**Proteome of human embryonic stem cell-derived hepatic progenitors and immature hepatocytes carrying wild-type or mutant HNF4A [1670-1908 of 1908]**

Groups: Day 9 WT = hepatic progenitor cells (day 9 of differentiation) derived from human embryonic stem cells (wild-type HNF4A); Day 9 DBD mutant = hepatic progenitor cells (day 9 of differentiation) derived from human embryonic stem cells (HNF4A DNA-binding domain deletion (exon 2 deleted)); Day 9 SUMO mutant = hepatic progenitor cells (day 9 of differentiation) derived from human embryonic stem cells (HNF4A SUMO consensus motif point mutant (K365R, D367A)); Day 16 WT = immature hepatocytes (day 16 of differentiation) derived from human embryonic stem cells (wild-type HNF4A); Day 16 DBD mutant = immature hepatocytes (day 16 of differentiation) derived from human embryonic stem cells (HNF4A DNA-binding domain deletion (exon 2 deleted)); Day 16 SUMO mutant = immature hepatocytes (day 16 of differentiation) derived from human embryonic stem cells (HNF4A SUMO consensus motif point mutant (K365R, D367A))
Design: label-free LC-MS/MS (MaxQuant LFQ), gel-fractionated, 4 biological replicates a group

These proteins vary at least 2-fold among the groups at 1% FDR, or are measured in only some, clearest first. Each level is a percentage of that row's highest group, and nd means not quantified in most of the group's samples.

| gene name | protein id | Day 9 WT | Day 9 DBD mutant | Day 9 SUMO mutant | Day 16 WT | Day 16 DBD mutant | Day 16 SUMO mutant |
| --- | --- | --- | --- | --- | --- | --- | --- |
| NEDD4 | P46934 | nd | nd | nd | nd | 100 | 42 |
| MECR | Q9BV79 | nd | nd | 42 | 100 | nd | 88 |
| SF3B6 | Q9Y3B4 | 79 | 100 | 95 | 41 | 49 | 57 |
| CA4 | P22748 | 100 | nd | 75 | 74 | nd | 39 |
| IWS1 | Q96ST2 | 65 | 100 | 87 | 59 | 50 | 76 |
| KIT | P10721 | 47 | 100 | nd | nd | nd | nd |
| RPS28 | P62857 | 100 | 89 | 93 | 45 | 57 | 60 |
| EFHD2 | Q96C19 | 44 | 100 | 38 | 50 | 44 | nd |
| MPC1 | Q9Y5U8 | 49 | nd | 38 | 100 | nd | 52 |
| MCM2 | P49736 | 95 | 100 | 48 | 58 | 74 | nd |
| SMIM1 | B2RUZ4 | nd | nd | 31 | 70 | nd | 100 |
| SEPTIN6 | Q14141 | 61 | 100 | 56 | 49 | 55 | 46 |
| ARHGEF10 | O15013 | 75 | 58 | 79 | 47 | 100 | 61 |
| SCAF8 | Q9UPN6 | 61 | 100 | 63 | 69 | 48 | 50 |
| SH3PXD2B | A1X283 | 61 | 100 | 59 | 50 | 59 | 94 |
| FAM177A1 | Q8N128 | 89 | 49 | 68 | 100 | 95 | 88 |
| TRIP12 | Q14669 | 81 | 49 | 100 | nd | 36 | 54 |
| SEC24B | O95487 | 100 | 82 | 91 | 33 | nd | nd |
| COMT | P21964 | 40 | 45 | 40 | 100 | 56 | 94 |
| TNPO3 | Q9Y5L0 | 91 | 100 | 76 | 48 | 89 | 67 |
| UNC45A | Q9H3U1 | 58 | 100 | 71 | 48 | 67 | 57 |
| EIF3E | P60228 | 53 | 49 | 64 | 53 | 100 | 67 |
| PPP1R7 | Q15435 | 41 | 87 | 64 | 52 | 100 | 68 |
| TXN | P10599 | 49 | 64 | 52 | 62 | 100 | 67 |
| PDGFRA | P16234 | 100 | nd | 43 | nd | nd | nd |
| RPA3 | P35244 | 61 | 100 | 64 | 46 | 78 | 56 |
| MRPS16 | Q9Y3D3 | 74 | 65 | 78 | 100 | 50 | 79 |
| PDCD5 | O14737 | 56 | 57 | 41 | 48 | 100 | 53 |
| NHLRC2 | Q8NBF2 | nd | 35 | 43 | 53 | 100 | 78 |
| PPP1CC | P36873 | 100 | 65 | 79 | 44 | 42 | 41 |
| RAP1A | P62834 | 37 | nd | 54 | 100 | nd | 50 |
| MTPN | P58546 | 51 | 72 | 50 | 48 | 100 | 66 |
| H1-10 | Q92522 | 65 | 100 | 49 | 48 | nd | nd |
| SMARCE1 | Q969G3 | 51 | 100 | 44 | nd | nd | nd |
| OXSR1 | O95747 | 40 | 99 | 77 | 51 | 100 | 65 |
| PPP2R5E | Q16537 | 100 | 100 | 92 | 45 | 72 | 76 |
| TARDBP | Q13148 | 45 | 100 | 57 | 47 | 77 | 66 |
| TRIM24 | O15164 | 100 | 43 | 29 | nd | nd | nd |
| PRPF19 | Q9UMS4 | 60 | 100 | 75 | 48 | 78 | 60 |
| PRPF6 | O94906 | 43 | 70 | nd | 68 | 100 | 93 |
| TBRG4 | Q969Z0 | nd | nd | nd | 100 | 44 | 71 |
| ZNF207 | O43670 | 49 | 100 | 54 | 51 | 58 | 42 |
| BORCS8 | Q96FH0 | 48 | 78 | 50 | 100 | 86 | 97 |
| MRPL9 | Q9BYD2 | 52 | 48 | 87 | 100 | 61 | 49 |
| CLPTM1L | Q96KA5 | 62 | 50 | 69 | 100 | 86 | 75 |
| PSMG3 | Q9BT73 | 50 | 90 | 71 | 49 | 100 | 50 |
| AACS | Q86V21 | 77 | 100 | 76 | 47 | 57 | nd |
| NUDT21 | O43809 | 73 | 94 | 100 | 61 | 79 | 47 |
| NDUFA11 | Q86Y39 | 53 | 47 | 62 | 100 | 40 | 61 |
| SLC7A6 | Q92536 | 65 | nd | 41 | 100 | nd | 64 |
| NDUFV1 | P49821 | 72 | 34 | 45 | 100 | 54 | 78 |
| PIP4P1 | Q86T03 | 50 | 52 | 44 | nd | 70 | 100 |
| TRMT5 | Q32P41 | 46 | 100 | nd | nd | 65 | nd |
| PACS1 | Q6VY07 | 40 | 100 | 52 | 37 | 40 | 68 |
| AP1S2 | P56377 | 82 | 73 | 100 | 32 | 52 | 56 |
| RAD50 | Q92878 | 54 | 100 | 70 | 41 | 47 | 57 |
| ATOX1 | O00244 | 78 | 66 | 100 | 42 | 39 | 57 |
| PTPN1 | P18031 | 51 | 82 | 49 | 100 | 80 | 97 |
| SRRM2 | Q9UQ35 | 53 | 56 | 43 | 100 | 49 | 76 |
| SLC7A8 | Q9UHI5 | 85 | 71 | nd | 66 | 100 | 48 |
| APH1A | Q96BI3 | nd | 46 | nd | 100 | 45 | 66 |
| COPS7A | Q9UBW8 | 100 | 87 | 74 | 49 | 72 | 56 |
| DNAAF5 | Q86Y56 | 100 | 48 | nd | 31 | nd | nd |
| SCLY | Q96I15 | 38 | 90 | 46 | 56 | 100 | 47 |
| KXD1 | Q9BQD3 | 46 | 54 | 45 | 100 | 89 | 73 |
| DDX46 | Q7L014 | 47 | 100 | nd | 66 | nd | 59 |
| TDRP | Q86YL5 | 96 | 100 | 94 | 41 | 74 | 65 |
| CCDC12 | Q8WUD4 | 45 | 63 | 35 | 75 | 99 | 100 |
| FAHD1 | Q6P587 | nd | nd | 35 | 100 | 43 | 24 |
| MPP1 | Q00013 | 100 | nd | 60 | 46 | nd | nd |
| ARHGEF1 | Q92888 | 54 | 98 | 58 | 47 | 100 | 82 |
| SLC43A1 | O75387 | nd | nd | nd | 100 | nd | 48 |
| MTFP1 | Q9UDX5 | 40 | nd | nd | 100 | 42 | 50 |
| STAM | Q92783 | 48 | 80 | 62 | 58 | 100 | 76 |
| DBR1 | Q9UK59 | nd | 100 | nd | nd | 81 | 41 |
| ARHGAP8 | P85298 | nd | 100 | 47 | nd | nd | nd |
| TMEM109 | Q9BVC6 | 76 | 77 | 45 | 91 | 87 | 100 |
| EIF4A2 | Q14240 | 43 | 63 | 62 | 90 | 100 | 76 |
| SELENBP1 | Q13228 | 83 | 78 | 100 | 65 | 47 | 79 |
| TMEM11 | P17152 | 57 | 45 | 81 | 84 | 60 | 100 |
| CHKA | P35790 | 100 | 50 | 39 | nd | 56 | nd |
| MIX23 | Q4VC31 | 57 | 44 | 54 | 100 | 67 | 87 |
| TSG101 | Q99816 | 62 | 81 | 46 | 73 | 100 | 85 |
| MTA1 | Q13330 | nd | 100 | 56 | 50 | 47 | 52 |
| RAB13 | P51153 | 46 | 92 | 57 | nd | 100 | 97 |
| HIKESHI | Q53FT3 | 57 | 100 | 58 | 38 | 64 | 56 |
| THOC6 | Q86W42 | 100 | 72 | 62 | 82 | 48 | 77 |
| MERTK | Q12866 | 100 | 50 | 85 | 69 | nd | nd |
| ADAM9 | Q13443 | 85 | 45 | 68 | 100 | 84 | 71 |
| RBPMS2 | Q6ZRY4 | 69 | 78 | 100 | nd | 87 | 37 |
| GNG5 | P63218 | 52 | 60 | 36 | 82 | 100 | 95 |
| TRMT61A | Q96FX7 | 47 | 100 | nd | nd | nd | 44 |
| ARID3A | Q99856 | nd | 48 | 53 | 73 | 70 | 100 |
| CTR9 | Q6PD62 | 50 | 100 | 71 | nd | nd | nd |
| OPLAH | O14841 | 32 | 100 | 32 | nd | 69 | 67 |
| FAM210A | Q96ND0 | 53 | 47 | 58 | 100 | 59 | 76 |
| PTDSS2 | Q9BVG9 | 48 | 73 | 54 | 61 | 100 | 45 |
| PELP1 | Q8IZL8 | 59 | 100 | 65 | 77 | 50 | 56 |
| COPS8 | Q99627 | 90 | 98 | 65 | 47 | 100 | 61 |
| DHRS11 | Q6UWP2 | 100 | nd | 97 | 44 | nd | 43 |
| ASS1 | P00966 | 66 | nd | nd | 100 | 46 | 56 |
| CHPT1 | Q8WUD6 | nd | nd | nd | 100 | nd | 43 |
| NFS1 | Q9Y697 | 49 | 34 | 48 | 100 | 48 | 64 |
| PTGFRN | Q9P2B2 | 58 | nd | 37 | 63 | 48 | 100 |
| HDGFL2 | Q7Z4V5 | 49 | 100 | 61 | 42 | 64 | 51 |
| PURB | Q96QR8 | 81 | 99 | 100 | 39 | 84 | 68 |
| PIK3C2A | O00443 | 60 | 100 | 73 | 47 | 45 | 45 |
| ARHGEF16 | Q5VV41 | nd | 100 | 70 | nd | 45 | 61 |
| JPT2 | Q9H910 | 48 | 100 | 60 | 46 | 93 | 63 |
| UQCRH | P07919 | nd | nd | nd | 100 | 33 | 36 |
| OLA1 | Q9NTK5 | 59 | 100 | 93 | 50 | 86 | 57 |
| CSTF1 | Q05048 | 52 | 100 | 68 | 44 | 59 | 56 |
| CASTOR1 | Q8WTX7 | 100 | 52 | 79 | nd | 41 | 57 |
| EXOC3 | O60645 | 66 | 96 | 76 | 50 | 72 | 100 |
| MRPS35 | P82673 | 64 | 93 | 97 | 100 | 44 | 61 |
| RECQL | P46063 | 69 | 100 | 57 | 45 | 65 | 75 |
| IPO7 | O95373 | 45 | 100 | 50 | 49 | 81 | 54 |
| PLCG2 | P16885 | 48 | 100 | 73 | nd | nd | nd |
| TAPT1 | Q6NXT6 | nd | 49 | nd | 58 | 100 | 37 |
| FGF2 | P09038 | nd | 35 | nd | 100 | 53 | nd |
| OCLN | Q16625 | 46 | 63 | 63 | 100 | 68 | 69 |
| H2AC6/H2AC25/H2AC4 | Q93077 | 69 | 100 | 78 | nd | 48 | 45 |
| SEZ6L2 | Q6UXD5 | 100 | 60 | 43 | nd | nd | nd |
| EMC2 | Q15006 | nd | 63 | 45 | 60 | 100 | nd |
| NDUFAF7 | Q7L592 | 69 | 51 | 65 | 100 | 44 | 61 |
| ACADM | P11310 | 69 | 61 | 74 | 100 | 50 | 80 |
| ARHGAP5 | Q13017 | 66 | 92 | 98 | 44 | 100 | 67 |
| TUT4 | Q5TAX3 | 46 | 100 | 53 | nd | nd | nd |
| CDC42EP4 | Q9H3Q1 | 48 | 72 | 100 | nd | nd | nd |
| SLC35A2 | P78381 | 93 | 55 | 100 | 60 | 49 | 51 |
| MRPL30 | Q8TCC3 | 56 | 35 | 74 | 100 | 59 | nd |
| PPP4R3A | Q6IN85 | 45 | 100 | 56 | 66 | 62 | 65 |
| MED15 | Q96RN5 | 76 | 100 | 57 | 54 | 41 | 60 |
| RPS27 | P42677 | 78 | 65 | 100 | 45 | 51 | 55 |
| CRB3 | Q9BUF7 | 64 | 41 | 72 | 100 | 82 | 78 |
| ARF5 | P84085 | 85 | 82 | 100 | 44 | 56 | 38 |
| COL4A1 | P02462 | 38 | 49 | 64 | 56 | 69 | 100 |
| ENDOG | Q14249 | 48 | nd | 60 | 100 | nd | 62 |
| MXRA7 | P84157 | nd | nd | nd | 75 | 38 | 100 |
| GJA1 | P17302 | 47 | 100 | 37 | nd | 50 | nd |
| TRAPPC1 | Q9Y5R8 | 70 | 100 | 71 | 50 | 69 | 66 |
| PLSCR3 | Q9NRY6 | nd | 41 | nd | 38 | 43 | 100 |
| PDZD11 | Q5EBL8 | 64 | 80 | 100 | nd | 45 | nd |
| DAGLA | Q9Y4D2 | nd | nd | nd | 100 | nd | 46 |
| HDAC2 | Q92769 | 61 | 100 | 46 | 66 | 67 | 76 |
| TRRAP | Q9Y4A5 | 74 | 100 | 76 | nd | 49 | 61 |
| GALE | Q14376 | 77 | 49 | 100 | nd | 55 | 66 |
| CHAMP1 | Q96JM3 | 43 | 100 | nd | nd | nd | nd |
| MED16 | Q9Y2X0 | 83 | 100 | 70 | 54 | 42 | 56 |
| HPCAL1/HPCA | P37235 | 66 | 59 | 45 | 100 | nd | 65 |
| PDCL3 | Q9H2J4 | 53 | 100 | 65 | 41 | 73 | nd |
| GTF3C4 | Q9UKN8 | nd | 100 | 50 | nd | 39 | nd |
| SF3A2 | Q15428 | 50 | 51 | 63 | 100 | 89 | 76 |
| SPATS2L | Q9NUQ6 | 68 | 49 | 100 | nd | nd | nd |
| SMCHD1 | A6NHR9 | 69 | 81 | 100 | nd | 45 | nd |
| SLC1A4 | P43007 | nd | nd | nd | 92 | 100 | 56 |
| POGZ | Q7Z3K3 | 56 | 100 | 63 | 43 | 52 | 59 |
| FZD5 | Q13467 | 47 | nd | 74 | 52 | 100 | 60 |
| ATP6AP1 | Q15904 | nd | 64 | 47 | nd | 100 | nd |
| VPS45 | Q9NRW7 | nd | 51 | 46 | 72 | 78 | 100 |
| SMC1A | Q14683 | 52 | 100 | 84 | nd | 65 | nd |
| AADAT | Q8N5Z0 | 100 | nd | 84 | nd | nd | 49 |
| C1orf50 | Q9BV19 | 63 | 100 | 88 | 42 | 42 | 56 |
| PTP4A2 | Q12974 | 75 | 74 | 100 | 49 | 92 | 51 |
| NDUFAB1 | O14561 | 40 | nd | 40 | 100 | 39 | 51 |
| BCL9L | Q86UU0 | 84 | 72 | 100 | 61 | 77 | 50 |
| MRPS2 | Q9Y399 | 100 | 54 | 59 | 64 | 45 | 63 |
| WLS | Q5T9L3 | 46 | 50 | 51 | 100 | 67 | 79 |
| NELFCD | Q8IXH7 | nd | 100 | 54 | nd | 66 | 47 |
| FN3K | Q9H479 | 65 | 64 | 100 | 67 | 49 | 74 |
| RBM39 | Q14498 | 96 | nd | nd | 100 | 49 | 75 |
| GFM2 | Q969S9 | nd | 100 | nd | 48 | nd | nd |
| FAM136A | Q96C01 | 66 | 47 | 53 | 100 | 47 | 80 |
| TRAM1 | Q15629 | 58 | 49 | 57 | 63 | 100 | 56 |
| ZRANB2 | O95218 | 48 | 87 | 68 | 83 | 100 | 53 |
| APOL2 | Q9BQE5 | 45 | nd | nd | 100 | nd | nd |
| CHMP1A | Q9HD42 | 66 | 100 | 67 | 56 | 89 | 44 |
| C12orf57 | Q99622 | 46 | 40 | 41 | nd | 100 | 49 |
| CYP4X1 | Q8N118 | 68 | 63 | 100 | nd | nd | nd |
| HAAO | P46952 | 67 | nd | 49 | 100 | nd | 56 |
| ACSF2 | Q96CM8 | 73 | 67 | 66 | 100 | 45 | 67 |
| MRPL48 | Q96GC5 | 69 | 48 | 64 | 100 | 54 | 71 |
| PXMP2 | Q9NR77 | 100 | nd | 44 | 73 | nd | nd |
| NDUFB11 | Q9NX14 | 52 | nd | 45 | 100 | nd | 60 |
| MCM4 | P33991 | 69 | 100 | 55 | nd | 68 | nd |
| PEX14 | O75381 | nd | nd | nd | 100 | nd | 48 |
| TIMM8B | Q9Y5J9 | 91 | 79 | 100 | 100 | 45 | 61 |
| GCDH | Q92947 | 89 | 49 | 89 | 100 | 61 | 69 |
| SLC16A7 | O60669 | nd | nd | nd | 44 | 100 | 54 |
| RPS29 | P62273 | 69 | 72 | 100 | 44 | 58 | 59 |
| RIMOC1 | A6NDU8 | 82 | 100 | 75 | nd | 46 | nd |
| SDR39U1 | Q9NRG7 | 47 | 40 | 48 | 100 | 51 | 57 |
| PPP1CB | P62140 | 100 | 91 | 85 | 42 | 74 | 99 |
| H1-0 | P07305 | 100 | 72 | 74 | 83 | 50 | 85 |
| G3BP2 | Q9UN86 | 43 | 67 | 74 | 67 | 100 | 99 |
| SLC25A18 | Q9H1K4 | 93 | 63 | 70 | 100 | 48 | 58 |
| PTBP3 | O95758 | 66 | 54 | 42 | 75 | 84 | 100 |
| PLD2 | O14939 | 71 | 61 | 49 | 100 | 56 | 66 |
| PPIL3 | Q9H2H8 | 71 | 100 | 66 | 49 | 64 | 57 |
| NAXE | Q8NCW5 | 45 | 61 | 55 | 62 | 100 | 46 |
| SPCS3 | P61009 | 52 | 55 | nd | 98 | 100 | 47 |
| C2orf72 | A6NCS6 | 52 | nd | 54 | 100 | nd | 61 |
| PDXP | Q96GD0 | 48 | 100 | 61 | nd | nd | nd |
| FBLN1 | P23142 | 100 | nd | nd | 43 | nd | 45 |
| DHFR | P00374 | nd | nd | nd | 48 | 100 | nd |
| CCKBR | P32239 | 71 | 100 | 46 | nd | nd | nd |
| DNAJA1 | P31689 | 83 | 80 | 46 | 75 | 100 | 91 |
| MDN1 | Q9NU22 | 80 | 100 | 55 | 59 | nd | nd |
| CERS4 | Q9HA82 | 73 | 46 | 81 | 100 | nd | 59 |
| GDE1 | Q9NZC3 | 48 | 76 | 78 | nd | 98 | 100 |
| TIMM13 | Q9Y5L4 | 79 | 59 | 86 | 100 | nd | 47 |
| TMEM164 | Q5U3C3 | 74 | 100 | 95 | 66 | 47 | 69 |
| RAC3 | P60763 | 49 | 57 | 71 | 63 | 100 | 86 |
| PPP1R2B/PPP1R2 | Q6NXS1 | nd | nd | nd | 47 | 100 | nd |
| NDUFB7 | P17568 | 94 | 51 | 81 | 100 | 50 | 61 |
| CCDC25 | Q86WR0 | 62 | 87 | 63 | 100 | 86 | 48 |
| TIA1 | P31483 | 49 | 100 | 70 | 52 | 72 | 64 |
| SMC2 | O95347 | 100 | 75 | 48 | nd | nd | nd |
| PPAT | Q06203 | 100 | 100 | 72 | nd | nd | nd |
| ACIN1 | Q9UKV3 | 100 | 79 | 69 | 66 | 47 | 69 |
| THUMPD3 | Q9BV44 | 100 | nd | 81 | 48 | 62 | nd |
| LYRM4 | Q9HD34 | 66 | 50 | 69 | 100 | 57 | 86 |
| NNMT | P40261 | nd | nd | nd | 100 | 69 | 65 |
| GPRC5A | Q8NFJ5 | nd | nd | nd | 58 | 86 | 100 |
| SLC1A3 | P43003 | nd | nd | nd | 100 | 73 | 89 |
| RELCH | Q9P260 | 58 | 100 | 66 | nd | nd | nd |
| CADM1 | Q9BY67 | nd | 67 | nd | 79 | 74 | 100 |
| DERL1 | Q9BUN8 | nd | nd | 56 | 100 | 86 | nd |
| SELENOI | Q9C0D9 | 58 | 63 | 62 | 100 | 98 | nd |
| KDELR2/KDELR1 | P33947 | nd | nd | 100 | 58 | 55 | 48 |
| UBE4B | O95155 | 98 | 100 | 60 | nd | nd | nd |
| LRWD1 | Q9UFC0 | nd | 100 | 62 | nd | nd | nd |
| SQLE | Q14534 | 100 | nd | 72 | nd | nd | nd |
| SLC38A9 | Q8NBW4 | nd | nd | nd | 100 | 70 | 93 |
| TUBA1B/TUBA4A | P68363 | nd | 100 | nd | 50 | 95 | 87 |
| SNRPG/SNRPGP15 | P62308 | 100 | 86 | nd | nd | 85 | 65 |
| CDKN1C | P49918 | 90 | 100 | 89 | nd | nd | nd |
| HNF4A | P41235 | nd | 100 | nd | nd | nd | nd |
| HGD | Q93099 | nd | nd | nd | 100 | nd | nd |